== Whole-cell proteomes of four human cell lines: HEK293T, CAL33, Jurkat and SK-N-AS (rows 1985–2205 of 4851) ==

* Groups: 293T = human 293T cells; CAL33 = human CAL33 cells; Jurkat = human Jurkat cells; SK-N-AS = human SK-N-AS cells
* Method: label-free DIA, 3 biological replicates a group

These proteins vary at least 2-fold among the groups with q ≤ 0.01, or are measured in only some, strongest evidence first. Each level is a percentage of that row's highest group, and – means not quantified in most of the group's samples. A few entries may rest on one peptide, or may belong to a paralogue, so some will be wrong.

CDC42SE2 (CDC42 small effector protein 2): 293T = 15, CAL33 = 100, Jurkat = 77, SK-N-AS = 31; CYBC1 (Cytochrome b-245 chaperone 1): 293T = 21, CAL33 = 27, Jurkat = 75, SK-N-AS = 100; CNST (Consortin): 293T = 26, CAL33 = 29, Jurkat = 62, SK-N-AS = 100; GYPC (Glycophorin-C): 293T = 11, CAL33 = –, Jurkat = 100, SK-N-AS = –; DNAAF5 (Dynein axonemal assembly factor 5): 293T = 58, CAL33 = 100, Jurkat = 39, SK-N-AS = 94; CHID1 (Chitinase domain-containing protein 1): 293T = 71, CAL33 = 28, Jurkat = 91, SK-N-AS = 100; HEATR6 (HEAT repeat-containing protein 6): 293T = 80, CAL33 = 29, Jurkat = 41, SK-N-AS = 100; ABCF1 (ATP-binding cassette sub-family F member 1): 293T = 73, CAL33 = 69, Jurkat = 37, SK-N-AS = 100; DSG3 (Desmoglein-3): 293T = 9, CAL33 = 100, Jurkat = 9, SK-N-AS = 7; TMEM263 (Transmembrane protein 263): 293T = 90, CAL33 = 29, Jurkat = 97, SK-N-AS = 100; IFT56 (Intraflagellar transport protein 56): 293T = 100, CAL33 = 62, Jurkat = 23, SK-N-AS = 73; TIMELESS (Protein timeless homolog): 293T = 69, CAL33 = 36, Jurkat = 100, SK-N-AS = 44; AFAP1 (Actin filament-associated protein 1): 293T = 26, CAL33 = 100, Jurkat = 19, SK-N-AS = 67; MAN2C1 (Alpha-mannosidase 2C1): 293T = 30, CAL33 = 73, Jurkat = 58, SK-N-AS = 100.
TMEM165 (Putative divalent cation/proton antiporter TMEM165): 293T = 40, CAL33 = 96, Jurkat = 31, SK-N-AS = 100; HPRT1 (Hypoxanthine-guanine phosphoribosyltransferase): 293T = 100, CAL33 = 34, Jurkat = 61, SK-N-AS = 35; H2AX (Histone H2AX): 293T = 51, CAL33 = 40, Jurkat = 100, SK-N-AS = 19; ABCF3 (ATP-binding cassette sub-family F member 3): 293T = 43, CAL33 = 100, Jurkat = 36, SK-N-AS = 74; GLOD4 (Glyoxalase domain-containing protein 4): 293T = 65, CAL33 = 60, Jurkat = 100, SK-N-AS = 36; MCM2 (DNA replication licensing factor MCM2): 293T = 60, CAL33 = 42, Jurkat = 100, SK-N-AS = 39; NKAPD1 (Uncharacterized protein NKAPD1): 293T = 73, CAL33 = 28, Jurkat = 100, SK-N-AS = 23; ITPRIP (Inositol 1,4,5-trisphosphate receptor-interacting protein): 293T = 36, CAL33 = 100, Jurkat = 70, SK-N-AS = 17; EMP3 (Epithelial membrane protein 3): 293T = 22, CAL33 = –, Jurkat = 36, SK-N-AS = 100; PIK3CB (Phosphatidylinositol 4,5-bisphosphate 3-kinase catalytic subunit beta isoform): 293T = 20, CAL33 = 100, Jurkat = 58, SK-N-AS = 26; ALDH7A1 (Alpha-aminoadipic semialdehyde dehydrogenase): 293T = 95, CAL33 = 6, Jurkat = 11, SK-N-AS = 100; ASNS (Asparagine synthetase [glutamine-hydrolyzing]): 293T = 100, CAL33 = 69, Jurkat = 47, SK-N-AS = 34; LEPROT (Leptin receptor gene-related protein): 293T = 37, CAL33 = 68, Jurkat = 12, SK-N-AS = 100; ASPSCR1 (Tether containing UBX domain for GLUT4): 293T = 48, CAL33 = 35, Jurkat = 34, SK-N-AS = 100.
SNAPC4 (snRNA-activating protein complex subunit 4): 293T = 88, CAL33 = 84, Jurkat = 26, SK-N-AS = 100; CCT6A (T-complex protein 1 subunit zeta): 293T = 81, CAL33 = 72, Jurkat = 100, SK-N-AS = 36; ACAT1 (Acetyl-CoA acetyltransferase, mitochondrial): 293T = 100, CAL33 = 70, Jurkat = 71, SK-N-AS = 32; CADPS2 (Calcium-dependent secretion activator 2): 293T = 100, CAL33 = –, Jurkat = –, SK-N-AS = 16; ANKRD44 (Serine/threonine-protein phosphatase 6 regulatory ankyrin repeat subunit B): 293T = 25, CAL33 = 20, Jurkat = 100, SK-N-AS = 48; AP3M1 (AP-3 complex subunit mu-1): 293T = 62, CAL33 = 99, Jurkat = 34, SK-N-AS = 100; PPFIA3 (Liprin-alpha-3): 293T = 60, CAL33 = 23, Jurkat = 100, SK-N-AS = 25; CHLSN (Protein cholesin): 293T = 34, CAL33 = 100, Jurkat = 46, SK-N-AS = 49; PTEN (Phosphatidylinositol 3,4,5-trisphosphate 3-phosphatase and dual-specificity protein phosphatase PTEN): 293T = 17, CAL33 = 40, Jurkat = 30, SK-N-AS = 100; PIK3R1 (Phosphatidylinositol 3-kinase regulatory subunit alpha): 293T = 36, CAL33 = 33, Jurkat = 100, SK-N-AS = 46; RDX (Radixin): 293T = 41, CAL33 = 100, Jurkat = 82, SK-N-AS = 51; CHP1 (Calcineurin B homologous protein 1): 293T = 47, CAL33 = 100, Jurkat = 33, SK-N-AS = 57; LOC400499 (Putative uncharacterized protein LOC400499): 293T = 14, CAL33 = 42, Jurkat = 49, SK-N-AS = 100; ESRP1 (Epithelial splicing regulatory protein 1): 293T = 7, CAL33 = 100, Jurkat = 6, SK-N-AS = 22.
MTARC1 (Mitochondrial amidoxime-reducing component 1): 293T = 100, CAL33 = 16, Jurkat = 20, SK-N-AS = 37; ZNF460 (Zinc finger protein 460): 293T = 30, CAL33 = 100, Jurkat = 75, SK-N-AS = 48; SEPTIN1 (Septin-1): 293T = 13, CAL33 = 18, Jurkat = 100, SK-N-AS = 11; CASZ1 (Zinc finger protein castor homolog 1): 293T = 31, CAL33 = 100, Jurkat = 20, SK-N-AS = 50; TAPBPL (Tapasin-related protein): 293T = –, CAL33 = 73, Jurkat = 15, SK-N-AS = 100; NKAP (NF-kappa-B-activating protein): 293T = 100, CAL33 = 27, Jurkat = 52, SK-N-AS = 30; POGZ (Pogo transposable element with ZNF domain): 293T = 63, CAL33 = 33, Jurkat = 96, SK-N-AS = 100; CLCN6 (H(+)/Cl(-) exchange transporter 6): 293T = 17, CAL33 = 40, Jurkat = 69, SK-N-AS = 100; SMYD2 (N-lysine methyltransferase SMYD2): 293T = 23, CAL33 = 29, Jurkat = 50, SK-N-AS = 100; PAXX (Protein PAXX): 293T = 36, CAL33 = 100, Jurkat = 67, SK-N-AS = 29; EIPR1 (EARP and GARP complex-interacting protein 1): 293T = 33, CAL33 = 40, Jurkat = 100, SK-N-AS = 48; GNL1 (Guanine nucleotide-binding protein-like 1): 293T = 36, CAL33 = 70, Jurkat = 100, SK-N-AS = 84; OPA1 (Dynamin-like GTPase OPA1, mitochondrial): 293T = 40, CAL33 = 100, Jurkat = 40, SK-N-AS = 72; NT5C (5'(3')-deoxyribonucleotidase, cytosolic type): 293T = 46, CAL33 = 27, Jurkat = 37, SK-N-AS = 100.
TMED4 (Transmembrane emp24 domain-containing protein 4): 293T = 35, CAL33 = 48, Jurkat = 40, SK-N-AS = 100; SLC15A4 (Solute carrier family 15 member 4): 293T = 25, CAL33 = 17, Jurkat = 61, SK-N-AS = 100; OSGEP (tRNA N6-adenosine threonylcarbamoyltransferase): 293T = 67, CAL33 = 34, Jurkat = 100, SK-N-AS = 44; CHD7 (Chromodomain-helicase-DNA-binding protein 7): 293T = 100, CAL33 = 25, Jurkat = 38, SK-N-AS = 55; RHOF (Rho-related GTP-binding protein RhoF): 293T = 13, CAL33 = –, Jurkat = 100, SK-N-AS = –; SNRK (SNF-related serine/threonine-protein kinase): 293T = 49, CAL33 = 28, Jurkat = 100, SK-N-AS = –; GRB7 (Growth factor receptor-bound protein 7): 293T = 7, CAL33 = 100, Jurkat = –, SK-N-AS = 41; DNMT3B (DNA (cytosine-5)-methyltransferase 3B): 293T = 100, CAL33 = 29, Jurkat = 62, SK-N-AS = 14; TPP2 (Tripeptidyl-peptidase 2): 293T = 39, CAL33 = 44, Jurkat = 100, SK-N-AS = 75; STAT1 (Signal transducer and activator of transcription 1-alpha/beta): 293T = 39, CAL33 = 100, Jurkat = 49, SK-N-AS = 96; GID4 (Glucose-induced degradation protein 4 homolog): 293T = 92, CAL33 = 57, Jurkat = 100, SK-N-AS = 29; IFT172 (Intraflagellar transport protein 172 homolog): 293T = 100, CAL33 = 39, Jurkat = 27, SK-N-AS = 46; RBBP4 (Histone-binding protein RBBP4): 293T = 71, CAL33 = 25, Jurkat = 100, SK-N-AS = 49; PLBD2 (Putative phospholipase B-like 2): 293T = 43, CAL33 = 35, Jurkat = 63, SK-N-AS = 100.
RTL8C/RTL8A (Retrotransposon Gag-like protein 8C): 293T = 74, CAL33 = 25, Jurkat = –, SK-N-AS = 100; KBTBD2 (Kelch repeat and BTB domain-containing protein 2): 293T = 17, CAL33 = 67, Jurkat = 28, SK-N-AS = 100; ACLY (ATP-citrate synthase): 293T = 100, CAL33 = 39, Jurkat = 72, SK-N-AS = 99; ZC3H11A (Zinc finger CCCH domain-containing protein 11A): 293T = 64, CAL33 = 34, Jurkat = 100, SK-N-AS = 38; MYBL2 (Myb-related protein B): 293T = 99, CAL33 = 31, Jurkat = 100, SK-N-AS = 37; TARBP1 (tRNA (guanosine(18)-2'-O)-methyltransferase TARBP1): 293T = 100, CAL33 = 62, Jurkat = 95, SK-N-AS = 32; DEGS1 (Sphingolipid delta(4)-desaturase DES1): 293T = 100, CAL33 = 56, Jurkat = 33, SK-N-AS = 85; YWHAZ (14-3-3 protein zeta/delta): 293T = 33, CAL33 = 100, Jurkat = 37, SK-N-AS = 57; ACADM (Medium-chain specific acyl-CoA dehydrogenase, mitochondrial): 293T = 64, CAL33 = 35, Jurkat = 100, SK-N-AS = 42; SLC12A4 (Solute carrier family 12 member 4): 293T = 20, CAL33 = 100, Jurkat = 34, SK-N-AS = 75; PPIP5K2 (Inositol hexakisphosphate and diphosphoinositol-pentakisphosphate kinase 2): 293T = 41, CAL33 = 36, Jurkat = 71, SK-N-AS = 100; PAFAH1B3 (Platelet-activating factor acetylhydrolase IB subunit alpha1): 293T = 37, CAL33 = 31, Jurkat = 100, SK-N-AS = 60; CD58 (Lymphocyte function-associated antigen 3): 293T = 22, CAL33 = 100, Jurkat = 36, SK-N-AS = 49; GBE1 (1,4-alpha-glucan-branching enzyme): 293T = 29, CAL33 = 32, Jurkat = 60, SK-N-AS = 100.
BIRC6 (Dual E2 ubiquitin-conjugating enzyme/E3 ubiquitin-protein ligase BIRC6): 293T = 97, CAL33 = 100, Jurkat = 37, SK-N-AS = 74; STK24 (Serine/threonine-protein kinase 24): 293T = 32, CAL33 = 100, Jurkat = 38, SK-N-AS = 58; FAM20B (Glycosaminoglycan xylosylkinase): 293T = 39, CAL33 = 32, Jurkat = 31, SK-N-AS = 100; RAD54B (DNA repair and recombination protein RAD54B): 293T = 100, CAL33 = 65, Jurkat = 68, SK-N-AS = 28; TNFAIP2 (Tumor necrosis factor alpha-induced protein 2): 293T = 30, CAL33 = 100, Jurkat = 30, SK-N-AS = 86; AMPD3 (AMP deaminase 3): 293T = 26, CAL33 = 45, Jurkat = 100, SK-N-AS = 26; RETREG1 (Reticulophagy regulator 1): 293T = 17, CAL33 = 31, Jurkat = 100, SK-N-AS = 32; ANKRD54 (Ankyrin repeat domain-containing protein 54): 293T = 73, CAL33 = 100, Jurkat = 74, SK-N-AS = 23; LETM2 (LETM1 domain-containing protein LETM2, mitochondrial): 293T = –, CAL33 = 100, Jurkat = 33, SK-N-AS = 17; AKAP1 (A-kinase anchor protein 1, mitochondrial): 293T = 100, CAL33 = 44, Jurkat = 47, SK-N-AS = 40; SCD (Stearoyl-CoA desaturase): 293T = 100, CAL33 = 72, Jurkat = 57, SK-N-AS = 34; PTPN6 (Tyrosine-protein phosphatase non-receptor type 6): 293T = 16, CAL33 = 25, Jurkat = 100, SK-N-AS = 14; CD247 (T-cell surface glycoprotein CD3 zeta chain): 293T = 5, CAL33 = –, Jurkat = 100, SK-N-AS = –; PDCD4 (Programmed cell death protein 4): 293T = 68, CAL33 = 33, Jurkat = 100, SK-N-AS = 62.
KIRREL1 (Kin of IRRE-like protein 1): 293T = 41, CAL33 = 63, Jurkat = 31, SK-N-AS = 100; PRPSAP2 (Phosphoribosyl pyrophosphate synthase-associated protein 2): 293T = 100, CAL33 = 53, Jurkat = 86, SK-N-AS = 34; SPAG9 (C-Jun-amino-terminal kinase-interacting protein 4): 293T = 100, CAL33 = 80, Jurkat = 38, SK-N-AS = 91; KPNA5 (Importin subunit alpha-6): 293T = 100, CAL33 = 12, Jurkat = 42, SK-N-AS = 11; PFN1 (Profilin-1): 293T = 33, CAL33 = 73, Jurkat = 100, SK-N-AS = 58; TBX18 (T-box transcription factor TBX18): 293T = 10, CAL33 = –, Jurkat = –, SK-N-AS = 100; PEX13 (Peroxisomal membrane protein PEX13): 293T = 29, CAL33 = 100, Jurkat = 39, SK-N-AS = 60; DIS3L2 (DIS3-like exonuclease 2): 293T = 40, CAL33 = 54, Jurkat = 32, SK-N-AS = 100; TMEM63A (Mechanosensitive cation channel TMEM63A): 293T = 21, CAL33 = 100, Jurkat = 21, SK-N-AS = 64; NUDT6 (Nucleoside diphosphate-linked moiety X motif 6): 293T = 23, CAL33 = 17, Jurkat = 29, SK-N-AS = 100; PACSIN2 (Protein kinase C and casein kinase substrate in neurons protein 2): 293T = 74, CAL33 = 100, Jurkat = 71, SK-N-AS = 40; PDLIM3 (PDZ and LIM domain protein 3): 293T = 100, CAL33 = –, Jurkat = –, SK-N-AS = 20; SLC35B1 (Solute carrier family 35 member B1): 293T = 43, CAL33 = 28, Jurkat = 34, SK-N-AS = 100; RPA2 (Replication protein A 32 kDa subunit): 293T = 99, CAL33 = 35, Jurkat = 100, SK-N-AS = 50.
LZTFL1 (Leucine zipper transcription factor-like protein 1): 293T = 76, CAL33 = 32, Jurkat = 100, SK-N-AS = 31; DCAF11 (DDB1- and CUL4-associated factor 11): 293T = 61, CAL33 = 56, Jurkat = 100, SK-N-AS = 32; UBE2E2 (Ubiquitin-conjugating enzyme E2 E2): 293T = 100, CAL33 = 78, Jurkat = 33, SK-N-AS = 44; ULBP2 (UL16-binding protein 2): 293T = 64, CAL33 = 93, Jurkat = 100, SK-N-AS = 9; RIOK3 (Serine/threonine-protein kinase RIO3): 293T = 71, CAL33 = 100, Jurkat = 58, SK-N-AS = 33; TRERF1 (Transcriptional-regulating factor 1): 293T = 15, CAL33 = 100, Jurkat = 42, SK-N-AS = 42; WIZ (Protein Wiz): 293T = 89, CAL33 = 100, Jurkat = 37, SK-N-AS = 99; CCDC51 (Mitochondrial potassium channel): 293T = 100, CAL33 = 28, Jurkat = 58, SK-N-AS = 54; MFN2 (Mitofusin-2): 293T = 78, CAL33 = 100, Jurkat = 32, SK-N-AS = 69; DUSP19 (Dual specificity protein phosphatase 19): 293T = 100, CAL33 = 14, Jurkat = –, SK-N-AS = 81; OSBPL2 (Oxysterol-binding protein-related protein 2): 293T = 45, CAL33 = 100, Jurkat = 32, SK-N-AS = 23; ANKRD28 (Serine/threonine-protein phosphatase 6 regulatory ankyrin repeat subunit A): 293T = 57, CAL33 = 34, Jurkat = 100, SK-N-AS = 39; LMO7 (LIM domain only protein 7): 293T = 33, CAL33 = 100, Jurkat = 32, SK-N-AS = 34; METTL6 (tRNA N(3)-cytidine methyltransferase METTL6): 293T = 100, CAL33 = 10, Jurkat = 19, SK-N-AS = 18.
HTATSF1 (17S U2 SnRNP complex component HTATSF1): 293T = 95, CAL33 = 34, Jurkat = 100, SK-N-AS = 53; NME6 (Nucleoside diphosphate kinase 6): 293T = 100, CAL33 = 26, Jurkat = 18, SK-N-AS = 27; MATN2 (Matrilin-2): 293T = 6, CAL33 = 100, Jurkat = –, SK-N-AS = –; NUCB2 (Nucleobindin-2): 293T = 33, CAL33 = 37, Jurkat = 100, SK-N-AS = 52; LYPLA2 (Acyl-protein thioesterase 2): 293T = 39, CAL33 = 93, Jurkat = 43, SK-N-AS = 100; GMIP (GEM-interacting protein): 293T = 27, CAL33 = 50, Jurkat = 100, SK-N-AS = 29; ALDH18A1 (Delta-1-pyrroline-5-carboxylate synthase): 293T = 100, CAL33 = 41, Jurkat = 55, SK-N-AS = 48; ZC3HC1 (Zinc finger C3HC-type protein 1): 293T = 55, CAL33 = 36, Jurkat = 53, SK-N-AS = 100; TAMM41 (Phosphatidate cytidylyltransferase, mitochondrial): 293T = 100, CAL33 = 32, Jurkat = 91, SK-N-AS = 40; PCLAF (PCNA-associated factor): 293T = 53, CAL33 = 61, Jurkat = 100, SK-N-AS = 34; TMEM87A (Transmembrane protein 87A): 293T = 32, CAL33 = 100, Jurkat = 34, SK-N-AS = 49; CERS2 (Ceramide synthase 2): 293T = 31, CAL33 = 57, Jurkat = 41, SK-N-AS = 100; WDCP (WD repeat and coiled-coil-containing protein): 293T = 100, CAL33 = 31, Jurkat = 92, SK-N-AS = 72; HECTD1 (E3 ubiquitin-protein ligase HECTD1): 293T = 100, CAL33 = 97, Jurkat = 41, SK-N-AS = 64.
SPA17 (Sperm surface protein Sp17): 293T = 100, CAL33 = 21, Jurkat = 45, SK-N-AS = 31; MVD (Diphosphomevalonate decarboxylase): 293T = 47, CAL33 = 100, Jurkat = 98, SK-N-AS = 34; COX11 (Cytochrome c oxidase assembly protein COX11, mitochondrial): 293T = 100, CAL33 = 21, Jurkat = 74, SK-N-AS = 49; C19orf12 (Protein C19orf12): 293T = 14, CAL33 = 31, Jurkat = 37, SK-N-AS = 100; MAP2K3 (Dual specificity mitogen-activated protein kinase kinase 3): 293T = 70, CAL33 = 100, Jurkat = 35, SK-N-AS = 45; ARHGEF11 (Rho guanine nucleotide exchange factor 11): 293T = 49, CAL33 = 72, Jurkat = 31, SK-N-AS = 100; BOD1 (Biorientation of chromosomes in cell division protein 1): 293T = 100, CAL33 = 43, Jurkat = 27, SK-N-AS = 47; STX16 (Syntaxin-16): 293T = 30, CAL33 = 96, Jurkat = 77, SK-N-AS = 100; PAN2 (PAN2-PAN3 deadenylation complex catalytic subunit PAN2): 293T = 36, CAL33 = 24, Jurkat = 100, SK-N-AS = 35; DNAJC10 (DnaJ homolog subfamily C member 10): 293T = 56, CAL33 = 38, Jurkat = 50, SK-N-AS = 100; TWF2 (Twinfilin-2): 293T = 48, CAL33 = 39, Jurkat = 100, SK-N-AS = 78; FKBP5 (Peptidyl-prolyl cis-trans isomerase FKBP5): 293T = 89, CAL33 = 32, Jurkat = 100, SK-N-AS = 52; WAS (Actin nucleation-promoting factor WAS): 293T = 8, CAL33 = –, Jurkat = 100, SK-N-AS = –; MACIR (Macrophage immunometabolism regulator): 293T = 100, CAL33 = 15, Jurkat = 29, SK-N-AS = 55.
RPAP2 (Putative RNA polymerase II subunit B1 CTD phosphatase RPAP2): 293T = 100, CAL33 = 36, Jurkat = 54, SK-N-AS = 29; C11orf54 (Ester hydrolase C11orf54): 293T = 60, CAL33 = 66, Jurkat = 100, SK-N-AS = 14; CCT7 (T-complex protein 1 subunit eta): 293T = 75, CAL33 = 61, Jurkat = 100, SK-N-AS = 35; RAB3GAP1 (Rab3 GTPase-activating protein catalytic subunit): 293T = 74, CAL33 = 92, Jurkat = 37, SK-N-AS = 100; TIMM10B (Mitochondrial import inner membrane translocase subunit Tim10 B): 293T = 79, CAL33 = 32, Jurkat = 100, SK-N-AS = 58; FZD7/FZD2 (Frizzled-7): 293T = 72, CAL33 = 26, Jurkat = 18, SK-N-AS = 100; TSPAN3 (Tetraspanin-3): 293T = 73, CAL33 = 100, Jurkat = 26, SK-N-AS = 35; NAGK (N-acetyl-D-glucosamine kinase): 293T = 37, CAL33 = 63, Jurkat = 96, SK-N-AS = 100; MAP4K2 (Mitogen-activated protein kinase kinase kinase kinase 2): 293T = –, CAL33 = 21, Jurkat = 100, SK-N-AS = 81; SCAMP3 (Secretory carrier-associated membrane protein 3): 293T = 53, CAL33 = 33, Jurkat = 42, SK-N-AS = 100; RCC1 (Regulator of chromosome condensation): 293T = 100, CAL33 = 76, Jurkat = 55, SK-N-AS = 40; IL2RG (Cytokine receptor common subunit gamma): 293T = 11, CAL33 = 18, Jurkat = 100, SK-N-AS = –; SLC4A4 (Electrogenic sodium bicarbonate cotransporter 1): 293T = 48, CAL33 = 30, Jurkat = 100, SK-N-AS = 8; TMEM63B (Mechanosensitive cation channel TMEM63B): 293T = 30, CAL33 = 100, Jurkat = 33, SK-N-AS = 31.
MAPK13 (Mitogen-activated protein kinase 13): 293T = 20, CAL33 = 100, Jurkat = 12, SK-N-AS = 24; UFC1 (Ubiquitin-fold modifier-conjugating enzyme 1): 293T = 95, CAL33 = 37, Jurkat = 100, SK-N-AS = 97; HERC4 (Probable E3 ubiquitin-protein ligase HERC4): 293T = 41, CAL33 = 100, Jurkat = 40, SK-N-AS = 82; ARFRP1 (ADP-ribosylation factor-related protein 1): 293T = 14, CAL33 = 100, Jurkat = 39, SK-N-AS = 26; PLOD2 (Procollagen-lysine,2-oxoglutarate 5-dioxygenase 2): 293T = 46, CAL33 = 100, Jurkat = –, SK-N-AS = 17; DAZAP2 (DAZ-associated protein 2): 293T = 18, CAL33 = 30, Jurkat = 100, SK-N-AS = 7; SEC23IP (SEC23-interacting protein): 293T = 82, CAL33 = 50, Jurkat = 39, SK-N-AS = 100; LSM11 (U7 snRNA-associated Sm-like protein LSm11): 293T = 100, CAL33 = 29, Jurkat = 98, SK-N-AS = 23; EFHD1 (EF-hand domain-containing protein D1): 293T = 33, CAL33 = 100, Jurkat = 79, SK-N-AS = 33; GRB2 (Growth factor receptor-bound protein 2): 293T = 80, CAL33 = 35, Jurkat = 100, SK-N-AS = 75; MFSD6 (Major facilitator superfamily domain-containing protein 6): 293T = –, CAL33 = 100, Jurkat = 55, SK-N-AS = 11; SEPTIN10 (Septin-10): 293T = 18, CAL33 = 100, Jurkat = 19, SK-N-AS = 95; CNKSR1 (Connector enhancer of kinase suppressor of ras 1): 293T = 75, CAL33 = 100, Jurkat = 19, SK-N-AS = 57; AAMDC (Mth938 domain-containing protein): 293T = 100, CAL33 = 31, Jurkat = 45, SK-N-AS = 52.
GTF3C6 (General transcription factor 3C polypeptide 6): 293T = 100, CAL33 = 19, Jurkat = 82, SK-N-AS = 54; SMARCA2 (SWI/SNF-related matrix-associated actin-dependent regulator of chromatin subfamily A member 2): 293T = 22, CAL33 = 100, Jurkat = 61, SK-N-AS = 13; MCOLN1 (Mucolipin-1): 293T = 12, CAL33 = 34, Jurkat = 30, SK-N-AS = 100; ADCY3 (Adenylate cyclase type 3): 293T = 39, CAL33 = 100, Jurkat = 18, SK-N-AS = 36; RNF168 (E3 ubiquitin-protein ligase RNF168): 293T = 22, CAL33 = 39, Jurkat = 100, SK-N-AS = 21; USP3 (Ubiquitin carboxyl-terminal hydrolase 3): 293T = 27, CAL33 = 40, Jurkat = 100, SK-N-AS = 45; IGF1R (Insulin-like growth factor 1 receptor): 293T = 58, CAL33 = 62, Jurkat = 28, SK-N-AS = 100; PTRH1 (Peptidyl-tRNA hydrolase): 293T = 32, CAL33 = 100, Jurkat = 89, SK-N-AS = 69; TFPI2 (Tissue factor pathway inhibitor 2): 293T = 12, CAL33 = –, Jurkat = –, SK-N-AS = 100; THTPA (Thiamine-triphosphatase): 293T = 87, CAL33 = 30, Jurkat = 35, SK-N-AS = 100; DHCR24 (Delta(24)-sterol reductase): 293T = 33, CAL33 = 100, Jurkat = 52, SK-N-AS = 31; PHF2 (Lysine-specific demethylase PHF2): 293T = 32, CAL33 = 100, Jurkat = 60, SK-N-AS = 33; VCPIP1 (Deubiquitinating protein VCPIP1): 293T = 37, CAL33 = 100, Jurkat = 52, SK-N-AS = 64; GET3 (ATPase GET3): 293T = 38, CAL33 = 75, Jurkat = 58, SK-N-AS = 100.
SLCO4A1 (Solute carrier organic anion transporter family member 4A1): 293T = –, CAL33 = 91, Jurkat = 11, SK-N-AS = 100; PCMTD1 (Protein-L-isoaspartate O-methyltransferase domain-containing protein 1): 293T = –, CAL33 = 100, Jurkat = 20, SK-N-AS = 41; TICAM2/TMED7 (TIR domain-containing adapter molecule 2): 293T = 34, CAL33 = 49, Jurkat = 47, SK-N-AS = 100; SMAD2 (Mothers against decapentaplegic homolog 2): 293T = 37, CAL33 = 35, Jurkat = 100, SK-N-AS = 78; PPIB (Peptidyl-prolyl cis-trans isomerase B): 293T = 33, CAL33 = 51, Jurkat = 33, SK-N-AS = 100; RANGRF (Ran guanine nucleotide release factor): 293T = 100, CAL33 = 25, Jurkat = 55, SK-N-AS = 29; IPO8 (Importin-8): 293T = 100, CAL33 = 40, Jurkat = 68, SK-N-AS = 76; UNC45A (Protein unc-45 homolog A): 293T = 84, CAL33 = 100, Jurkat = 37, SK-N-AS = 42; MBOAT2 (Membrane-bound glycerophospholipid O-acyltransferase 2): 293T = 34, CAL33 = 100, Jurkat = 21, SK-N-AS = 59; RBM47 (RNA-binding protein 47): 293T = 7, CAL33 = 100, Jurkat = 11, SK-N-AS = 15; CCN1 (CCN family member 1): 293T = 17, CAL33 = 100, Jurkat = –, SK-N-AS = 48; NEU1 (Sialidase-1): 293T = 39, CAL33 = 61, Jurkat = 31, SK-N-AS = 100; CCDC186 (Coiled-coil domain-containing protein 186): 293T = 65, CAL33 = 100, Jurkat = 30, SK-N-AS = 25; ASCC3 (Activating signal cointegrator 1 complex subunit 3): 293T = 73, CAL33 = 100, Jurkat = 35, SK-N-AS = 72.
GPRC5C (G-protein coupled receptor family C group 5 member C): 293T = 19, CAL33 = 100, Jurkat = –, SK-N-AS = 32; PGLS (6-phosphogluconolactonase): 293T = 42, CAL33 = 86, Jurkat = 74, SK-N-AS = 100; CTSC (Dipeptidyl peptidase 1): 293T = 31, CAL33 = 53, Jurkat = 100, SK-N-AS = 36; ARL6IP5 (PRA1 family protein 3): 293T = 44, CAL33 = 32, Jurkat = 42, SK-N-AS = 100; TAF1C (TATA box-binding protein-associated factor RNA polymerase I subunit C): 293T = 100, CAL33 = 38, Jurkat = 87, SK-N-AS = 23; HK2 (Hexokinase-2): 293T = 54, CAL33 = 86, Jurkat = 39, SK-N-AS = 100; FOCAD (Focadhesin): 293T = 100, CAL33 = 45, Jurkat = 40, SK-N-AS = 15; NMD3 (60S ribosomal export protein NMD3): 293T = 100, CAL33 = 90, Jurkat = 36, SK-N-AS = 73; MAP7D1 (MAP7 domain-containing protein 1): 293T = 30, CAL33 = 100, Jurkat = 47, SK-N-AS = 53; DNASE1 (Deoxyribonuclease-1): 293T = 68, CAL33 = 35, Jurkat = 100, SK-N-AS = 31; EVA1B (Protein eva-1 homolog B): 293T = 9, CAL33 = –, Jurkat = –, SK-N-AS = 100.